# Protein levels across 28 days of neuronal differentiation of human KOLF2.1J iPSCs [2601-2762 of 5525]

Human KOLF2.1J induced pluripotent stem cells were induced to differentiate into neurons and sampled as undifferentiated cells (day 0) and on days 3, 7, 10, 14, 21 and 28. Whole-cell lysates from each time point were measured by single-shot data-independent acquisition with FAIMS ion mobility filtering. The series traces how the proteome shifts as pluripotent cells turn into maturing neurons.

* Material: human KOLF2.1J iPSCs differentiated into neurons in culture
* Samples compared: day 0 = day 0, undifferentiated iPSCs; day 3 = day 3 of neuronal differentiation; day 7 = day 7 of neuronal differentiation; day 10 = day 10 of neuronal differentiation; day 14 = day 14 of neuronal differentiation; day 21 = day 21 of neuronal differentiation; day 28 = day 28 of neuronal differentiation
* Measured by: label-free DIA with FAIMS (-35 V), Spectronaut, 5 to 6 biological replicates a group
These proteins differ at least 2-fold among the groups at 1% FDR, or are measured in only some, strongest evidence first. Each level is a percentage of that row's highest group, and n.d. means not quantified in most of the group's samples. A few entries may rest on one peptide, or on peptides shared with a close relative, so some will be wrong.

| symbol | description | day 0 | day 3 | day 7 | day 10 | day 14 | day 21 | day 28 |
| --- | --- | --- | --- | --- | --- | --- | --- | --- |
| TSC22D1 | TSC22 domain family protein 1 | 41 | 29 | 49 | 70 | 79 | 82 | 100 |
| MIOS | GATOR2 complex protein MIOS | 100 | 83 | 54 | 59 | 52 | 44 | 36 |
| EXOC2 | Exocyst complex component 2 | 43 | 43 | 60 | 77 | 87 | 89 | 100 |
| TRIM11 | E3 ubiquitin-protein ligase TRIM11 | 100 | 38 | 24 | 16 | 21 | n.d. | n.d. |
| CLINT1 | Clathrin interactor 1 | 100 | 58 | 35 | 34 | 28 | 22 | 26 |
| MARCHF7 | E3 ubiquitin-protein ligase MARCHF7 | 100 | 36 | 14 | n.d. | n.d. | n.d. | n.d. |
| MTPAP | Poly(A) RNA polymerase, mitochondrial | 100 | 73 | 52 | 37 | 30 | 27 | 16 |
| GAN | Gigaxonin | 75 | 41 | 45 | 67 | 67 | 82 | 100 |
| ZGPAT | Zinc finger CCCH-type with G patch domain-containing protein | 100 | 68 | 62 | 43 | 42 | 38 | 33 |
| TPD52L2 | TPD52 like 2 | 6 | 8 | 41 | 72 | 94 | 95 | 100 |
| HNRNPF | Heterogeneous nuclear ribonucleoprotein F | 100 | 58 | 33 | 31 | 24 | 20 | 21 |
| GTF3C3 | General transcription factor 3C polypeptide 3 | 75 | 100 | 73 | 54 | 50 | 47 | 39 |
| CRYBA1 | Beta-crystallin A3 | n.d. | 21 | 74 | 100 | 74 | 32 | n.d. |
| HOOK1 | Protein Hook homolog 1 | 100 | 13 | n.d. | 10 | 21 | 27 | 27 |
| TRMT5 | tRNA (guanine(37)-N(1))-methyltransferase | 99 | 100 | 76 | 63 | 48 | 45 | 47 |
| PRPF4 | U4/U6 small nuclear ribonucleoprotein Prp4 | 95 | 100 | 75 | 55 | 49 | 43 | 41 |
| SANBR | SANT and BTB domain regulator of class switch recombination | 12 | n.d. | 25 | 67 | 80 | 100 | 81 |
| KNTC1 | Kinetochore-associated protein 1 | 100 | 90 | 16 | 13 | 9 | 9 | n.d. |
| COIL | Coilin | 100 | 81 | 53 | 39 | 30 | 43 | 49 |
| EXD2 | Exonuclease 3'-5' domain-containing protein 2 | 66 | 37 | 100 | 85 | 83 | 76 | 57 |
| ATG4C | Cysteine protease ATG4C | 100 | 73 | 28 | 20 | n.d. | 13 | 16 |
| SLC41A3 | Solute carrier family 41 member 3 | 19 | 31 | 69 | 52 | 61 | 87 | 100 |
| ATP5F1A | ATP synthase F(1) complex subunit alpha, mitochondrial | 36 | 44 | 94 | 86 | 94 | 100 | 83 |
| EXOSC4 | Exosome complex component RRP41 | 100 | 94 | 63 | 45 | 66 | 56 | 49 |
| STXBP5L | Syntaxin-binding protein 5-like | 25 | 4 | 16 | 47 | 57 | 100 | 66 |
| NIBAN2 | Protein Niban 2 | 100 | 40 | 21 | 26 | 26 | 28 | 23 |
| C16orf87 | UPF0547 protein C16orf87 | 100 | 83 | 45 | 28 | 29 | 27 | 25 |
| RRM2B | Ribonucleoside-diphosphate reductase subunit M2 B | 100 | 60 | 21 | 20 | 19 | 17 | n.d. |
| L3MBTL3 | Lethal(3)malignant brain tumor-like protein 3 | 97 | 100 | 85 | 53 | 47 | 48 | 35 |
| ILF3 | Interleukin enhancer-binding factor 3 | 100 | 95 | 89 | 68 | 55 | 53 | 48 |
| PRKAA2 | 5'-AMP-activated protein kinase catalytic subunit alpha-2 | 24 | 38 | 26 | 33 | 72 | 100 | 71 |
| RABEPK | Rab9 effector protein with kelch motifs | 100 | 67 | 39 | 55 | 65 | 67 | 80 |
| ABCA7 | Phospholipid-transporting ATPase ABCA7 | n.d. | n.d. | 24 | 53 | 51 | 62 | 100 |
| ARV1 | Protein ARV1 | 100 | 72 | 54 | 51 | 42 | 40 | 30 |
| HDAC7 | Histone deacetylase 7 | 100 | 27 | 8 | n.d. | n.d. | n.d. | n.d. |
| ANXA5 | Annexin A5 | 56 | 100 | 47 | 48 | 42 | 33 | 27 |
| SNRPB2 | U2 small nuclear ribonucleoprotein B'' | 100 | 70 | 66 | 51 | 29 | 22 | 26 |
| ELMO2 | Engulfment and cell motility protein 2 | 47 | 54 | 67 | 84 | 84 | 86 | 100 |
| BLVRA | Biliverdin reductase A | 42 | 52 | 74 | 77 | 81 | 88 | 100 |
| ISL2 | Insulin gene enhancer protein ISL-2 | 28 | 22 | 92 | 100 | 91 | 80 | 91 |
| ETFDH | Electron transfer flavoprotein-ubiquinone oxidoreductase, mitochondrial | 37 | 63 | 92 | 75 | 90 | 100 | 98 |
| NRDC | Nardilysin | 100 | 56 | 45 | 48 | 48 | 47 | 28 |
| ZNF526 | Zinc finger protein 526 | 83 | 100 | 64 | 33 | 16 | n.d. | n.d. |
| SAXO3 | Stabilizer of axonemal microtubules 3 | 100 | 70 | 59 | 52 | 42 | 41 | 37 |
| CTDP1 | RNA polymerase II subunit A C-terminal domain phosphatase | 100 | 78 | 56 | 48 | 38 | 34 | 31 |
| GBF1 | Golgi-specific brefeldin A-resistance guanine nucleotide exchange factor 1 | 79 | 100 | 69 | 55 | 46 | 45 | 43 |
| TAGLN2 | Transgelin-2 | 100 | 94 | 38 | 32 | 10 | n.d. | n.d. |
| CYB561D2 | Transmembrane reductase CYB561D2 | 37 | 55 | 100 | 62 | 53 | 54 | 40 |
| XPO6 | Exportin-6 | 77 | 100 | 53 | 46 | 27 | 30 | 29 |
| MT-ND5 | NADH-ubiquinone oxidoreductase chain 5 | 20 | 27 | 100 | 53 | 71 | 77 | 57 |
| CNTN5 | Contactin-5 | n.d. | n.d. | n.d. | 26 | 88 | 86 | 100 |
| NR6A1 | Nuclear receptor subfamily 6 group A member 1 | 60 | 100 | 93 | 72 | 50 | 47 | 25 |
| CDK12 | Cyclin-dependent kinase 12 | 100 | 71 | 43 | 40 | 31 | 24 | 31 |
| ZNF618 | Zinc finger protein 618 | 33 | 77 | 100 | 95 | 74 | 57 | 39 |
| SNUPN | Snurportin-1 | 100 | 41 | 38 | 28 | 24 | 23 | 24 |
| KIF17 | Kinesin-like protein KIF17 | 100 | 12 | n.d. | n.d. | n.d. | n.d. | n.d. |
| HNRNPR | Heterogeneous nuclear ribonucleoprotein R | 33 | 65 | 100 | 76 | 78 | 72 | 75 |
| CAMK2D | Calcium/calmodulin-dependent protein kinase type II subunit delta | 27 | 94 | 100 | 59 | 51 | 60 | 73 |
| CDK14 | Cyclin-dependent kinase 14 | 56 | 21 | 78 | 100 | 72 | 87 | 54 |
| UBTF | Nucleolar transcription factor 1 | 83 | 100 | 97 | 60 | 51 | 48 | 36 |
| MAPK1 | Mitogen-activated protein kinase 1 | 44 | 51 | 55 | 78 | 82 | 96 | 100 |
| SPC25 | Kinetochore protein Spc25 | 70 | 100 | 8 | n.d. | n.d. | n.d. | n.d. |
| HNRNPAB | Heterogeneous nuclear ribonucleoprotein A/B | 100 | 93 | 78 | 62 | 53 | 40 | 38 |
| TOR1AIP2 | Torsin-1A-interacting protein 2 | 100 | 80 | 35 | 26 | 26 | 25 | 26 |
| ISCA2 | Iron-sulfur cluster assembly 2 homolog, mitochondrial | 9 | 3 | 72 | 80 | 75 | n.d. | 100 |
| GALNT10 | Polypeptide N-acetylgalactosaminyltransferase 10 | 32 | 100 | 7 | n.d. | n.d. | n.d. | n.d. |
| FXR2 | RNA-binding protein FXR2 | 37 | 69 | 96 | 100 | 92 | 87 | 79 |
| NSUN2 | RNA cytosine C(5)-methyltransferase NSUN2 | 100 | 85 | 65 | 56 | 49 | 46 | 44 |
| CHDH | Choline dehydrogenase, mitochondrial | 100 | 42 | 34 | 22 | n.d. | n.d. | n.d. |
| CTR9 | RNA polymerase-associated protein CTR9 homolog | 85 | 100 | 70 | 45 | 36 | 36 | 33 |
| SGPL1 | Sphingosine-1-phosphate lyase 1 | 62 | 70 | 100 | 72 | 62 | 52 | 42 |
| PRPF19 | Pre-mRNA-processing factor 19 | 70 | 100 | 81 | 67 | 61 | 54 | 46 |
| N4BP3 | NEDD4-binding protein 3 | 100 | 10 | n.d. | n.d. | 22 | 39 | n.d. |
| FH | Fumarate hydratase, mitochondrial | 47 | 70 | 69 | 83 | 87 | 96 | 100 |
| XRCC6 | X-ray repair cross-complementing protein 6 | 100 | 91 | 82 | 60 | 52 | 48 | 50 |
| FIGNL1 | Fidgetin-like protein 1 | 28 | 27 | 57 | 87 | 66 | 92 | 100 |
| SIPA1 | Signal-induced proliferation-associated protein 1 | 15 | n.d. | 78 | 95 | 100 | 40 | n.d. |
| PIR | Pirin | 100 | 45 | 18 | 15 | 22 | 18 | 26 |
| STAU1 | Double-stranded RNA-binding protein Staufen homolog 1 | 100 | 52 | 43 | 43 | 40 | 36 | 37 |
| SELENOT | Thioredoxin reductase-like selenoprotein T | 34 | 33 | 69 | 79 | 100 | 79 | 80 |
| MFN2 | Mitofusin-2 | 53 | 39 | 82 | 75 | 80 | 100 | 86 |
| ZC3H11A | Zinc finger CCCH domain-containing protein 11A | 100 | 98 | 76 | 53 | 44 | 41 | 40 |
| ATP5MF-PTCD1 | Pentatricopeptide repeat-containing protein 1, mitochondrial | 39 | 56 | 92 | 78 | 96 | 100 | 90 |
| ADAM17 | Disintegrin and metalloproteinase domain-containing protein 17 | 100 | 82 | 61 | 39 | 32 | 30 | 37 |
| ERBB2 | Receptor tyrosine-protein kinase erbB-2 | 100 | 14 | n.d. | 7 | n.d. | n.d. | n.d. |
| SLC25A1 | Tricarboxylate transport protein, mitochondrial | 52 | 43 | 91 | 78 | 86 | 92 | 100 |
| PLEKHA5 | Pleckstrin homology domain-containing family A member 5 | 88 | 31 | 82 | 100 | 87 | 83 | 63 |
| FAM83F | Protein FAM83F | 100 | 14 | 20 | 24 | 14 | 13 | n.d. |
| GSTO1 | Glutathione S-transferase omega-1 | 44 | 76 | 42 | 48 | 61 | 78 | 100 |
| RPL12 | Large ribosomal subunit protein uL11 | 100 | 56 | 45 | 44 | 38 | 38 | 39 |
| NDUFA11 | NADH dehydrogenase [ubiquinone] 1 alpha subcomplex subunit 11 | 30 | 28 | 100 | 50 | 56 | 69 | 57 |
| USP24 | Ubiquitin carboxyl-terminal hydrolase 24 | 61 | 41 | 51 | 68 | 75 | 89 | 100 |
| MTMR6 | Phosphatidylinositol-3,5-bisphosphate 3-phosphatase MTMR6 | 42 | 94 | 100 | 83 | 60 | 53 | 44 |
| RBM42 | RNA-binding protein 42 | 88 | 100 | 67 | 62 | 48 | 36 | 36 |
| PMS2 | Mismatch repair endonuclease PMS2 | 80 | 100 | 38 | 39 | 38 | 41 | 35 |
| RBM33 | RNA-binding protein 33 | 95 | 100 | 68 | 59 | 52 | 43 | 31 |
| ZNF70 | Zinc finger protein 70 | 14 | 32 | 100 | 63 | 58 | 45 | n.d. |
| METTL1 | tRNA (guanine-N(7)-)-methyltransferase | 100 | 66 | 27 | 31 | 32 | 28 | 28 |
| FBXO3 | F-box only protein 3 | 86 | 100 | 44 | 29 | 31 | 34 | 39 |
| DYRK1B | Dual specificity tyrosine-phosphorylation-regulated kinase 1B | n.d. | 29 | 92 | 100 | 97 | 82 | 68 |
| ATP5PF | ATP synthase peripheral stalk subunit F6, mitochondrial | 14 | 30 | 57 | 50 | 70 | 100 | 76 |
| PDE6D | Retinal rod rhodopsin-sensitive cGMP 3',5'-cyclic phosphodiesterase subunit delta | 24 | 71 | 61 | 80 | 89 | 85 | 100 |
| RASA1 | Ras GTPase-activating protein 1 | 47 | 66 | 87 | 100 | 92 | 91 | 87 |
| XPNPEP1 | Xaa-Pro aminopeptidase 1 | 42 | 57 | 53 | 75 | 89 | 100 | 100 |
| CHORDC1 | Cysteine and histidine-rich domain-containing protein 1 | 100 | 58 | 48 | 47 | 43 | 45 | 48 |
| PARVA | Alpha-parvin | 68 | 100 | 48 | 42 | 36 | 32 | 32 |
| VWA1 | von Willebrand factor A domain-containing protein 1 | 100 | 26 | 14 | n.d. | n.d. | n.d. | n.d. |
| CHAC2 | Glutathione-specific gamma-glutamylcyclotransferase 2 | 100 | 46 | 21 | n.d. | n.d. | n.d. | n.d. |
| PHF23 | PHD finger protein 23 | 100 | 78 | 50 | 27 | 21 | 20 | 28 |
| CFAP410 | Cilia- and flagella-associated protein 410 | 30 | 23 | 31 | 58 | 50 | 94 | 100 |
| EED | Polycomb protein EED | 57 | 100 | 68 | 40 | 37 | 32 | 32 |
| EFNB1 | Ephrin-B1 | 34 | 100 | 74 | 55 | 52 | 54 | 71 |
| ARHGEF2 | Rho guanine nucleotide exchange factor 2 | 81 | 100 | 64 | 49 | 45 | 46 | 41 |
| GHITM | Growth hormone-inducible transmembrane protein | 27 | 37 | 100 | 47 | 62 | 73 | 63 |
| UMPS | Uridine 5'-monophosphate synthase | 100 | 77 | 45 | 50 | 49 | 49 | 46 |
| C2CD5 | C2 domain-containing protein 5 | 40 | 40 | 39 | 68 | 93 | 100 | 92 |
| ECHS1 | Enoyl-CoA hydratase, mitochondrial | 51 | 47 | 68 | 81 | 86 | 99 | 100 |
| NCKAP1 | Nck-associated protein 1 | 39 | 41 | 47 | 70 | 88 | 100 | 99 |
| ALDH6A1 | Methylmalonate-semialdehyde/malonate-semialdehyde dehydrogenase [acylating], mitochondrial | 44 | 100 | 96 | 87 | 70 | 70 | 82 |
| TRMT1L | tRNA (guanine(27)-N(2))-dimethyltransferase | 100 | 99 | 64 | 55 | 43 | 47 | 31 |
| ECHDC1 | Ethylmalonyl-CoA decarboxylase | 100 | 77 | 48 | 51 | 47 | 42 | 50 |
| RBM6 | RNA-binding protein 6 | 100 | 99 | 94 | 60 | 53 | 53 | 41 |
| DDX46 | Probable ATP-dependent RNA helicase DDX46 | 100 | 91 | 65 | 55 | 41 | 42 | 46 |
| RPL11 | Large ribosomal subunit protein uL5 | 100 | 82 | 50 | 45 | 39 | 41 | 37 |
| MTERF3 | Transcription termination factor 3, mitochondrial | 100 | 87 | 38 | 19 | 31 | 39 | n.d. |
| UTP11 | Probable U3 small nucleolar RNA-associated protein 11 | 100 | 80 | 65 | 45 | 43 | 37 | 31 |
| CAB39L | Calcium-binding protein 39-like | 22 | 27 | 45 | 76 | 66 | 100 | 98 |
| RRM2 | Ribonucleoside-diphosphate reductase subunit M2 | 100 | 74 | 16 | 16 | 18 | 22 | 29 |
| RCC1L | RCC1-like G exchanging factor-like protein | 100 | 86 | 68 | 49 | 37 | 39 | 18 |
| DUS3L | tRNA-dihydrouridine(47) synthase [NAD(P)(+)]-like | 83 | 100 | 46 | 38 | 34 | 34 | 34 |
| MKI67 | Proliferation marker protein Ki-67 | 100 | 95 | 32 | 39 | 42 | 50 | 49 |
| COX6C | Cytochrome c oxidase subunit 6C | 17 | 50 | 100 | 97 | 85 | 77 | 57 |
| ACACA | Acetyl-CoA carboxylase 1 | 100 | 46 | 46 | 42 | 40 | 47 | 44 |
| ARHGEF40 | Rho guanine nucleotide exchange factor 40 | 100 | 42 | 58 | 46 | 38 | 34 | 29 |
| TIMM50 | Mitochondrial import inner membrane translocase subunit TIM50 | 66 | 96 | 100 | 66 | 58 | 57 | 49 |
| SAE1 | SUMO-activating enzyme subunit 1 | 81 | 100 | 54 | 53 | 46 | 34 | 38 |
| SLITRK5 | SLIT and NTRK-like protein 5 | 19 | 15 | 47 | 52 | 79 | 100 | 75 |
| MRTO4 | mRNA turnover protein 4 homolog | 100 | 94 | 68 | 50 | 40 | 37 | 25 |
| OSBPL10 | Oxysterol-binding protein-related protein 10 | 100 | 15 | n.d. | 22 | 17 | 47 | 49 |
| KIF23 | Kinesin-like protein KIF23 | 100 | 47 | 18 | 8 | 3 | n.d. | n.d. |
| FMNL3 | Formin-like protein 3 | 54 | 100 | 22 | n.d. | n.d. | n.d. | n.d. |
| SLX4IP | Protein SLX4IP | 94 | 100 | 28 | n.d. | 26 | n.d. | n.d. |
| DCUN1D3 | DCN1-like protein 3 | 38 | 33 | 50 | 63 | 79 | 100 | 95 |
| REEP5 | Receptor expression-enhancing protein 5 | 30 | 29 | 53 | 52 | 58 | 69 | 100 |
| ATP2B4 | Plasma membrane calcium-transporting ATPase 4 | 42 | 58 | 38 | 34 | 29 | 48 | 100 |
| EIF4A1 | Eukaryotic initiation factor 4A-I | 100 | 62 | 49 | 45 | 37 | 43 | 40 |
| IMPACT | Protein IMPACT | 13 | 8 | 7 | 34 | 29 | 100 | 80 |
| CDK18 | Cyclin-dependent kinase 18 | 100 | 37 | n.d. | n.d. | 19 | 12 | n.d. |
| PIK3R2 | Phosphatidylinositol 3-kinase regulatory subunit beta | 100 | 28 | 20 | 35 | 57 | 56 | 70 |
| SMU1 | WD40 repeat-containing protein SMU1 | 81 | 100 | 87 | 62 | 51 | 48 | 47 |
| CBFA2T2 | Protein CBFA2T2 | 20 | 100 | 47 | 44 | 43 | 53 | 36 |
| CHLSN | Protein cholesin | 100 | 74 | 75 | 60 | 50 | 37 | 41 |
| LARP4B | La-related protein 4B | 100 | 82 | 50 | 47 | 39 | 43 | 43 |
| NUMBL | Numb-like protein | 30 | 76 | 64 | 78 | 83 | 95 | 100 |
| NPM1 | Nucleophosmin | 27 | 30 | 67 | 98 | 100 | 87 | 96 |
| FHOD1 | FH1/FH2 domain-containing protein 1 | 100 | 21 | 9 | n.d. | n.d. | n.d. | n.d. |
| NSD2 | Histone-lysine N-methyltransferase NSD2 | 47 | 100 | 57 | 39 | 38 | 50 | 39 |
| MTFP1 | Mitochondrial fission process protein 1 | 100 | 74 | 47 | 26 | 30 | 37 | 18 |
| SUMO1 | Small ubiquitin-related modifier 1 | 100 | 64 | 66 | 60 | 45 | 41 | 36 |
| SMARCB1 | SWI/SNF-related matrix-associated actin-dependent regulator of chromatin subfamily B member 1 | 64 | 100 | 71 | 54 | 45 | 45 | 42 |
| AP2B1 | AP-2 complex subunit beta | 44 | 40 | 53 | 70 | 83 | 95 | 100 |
| HPS5 | BLOC-2 complex member HPS5 | 87 | 100 | 30 | 41 | 26 | 24 | 12 |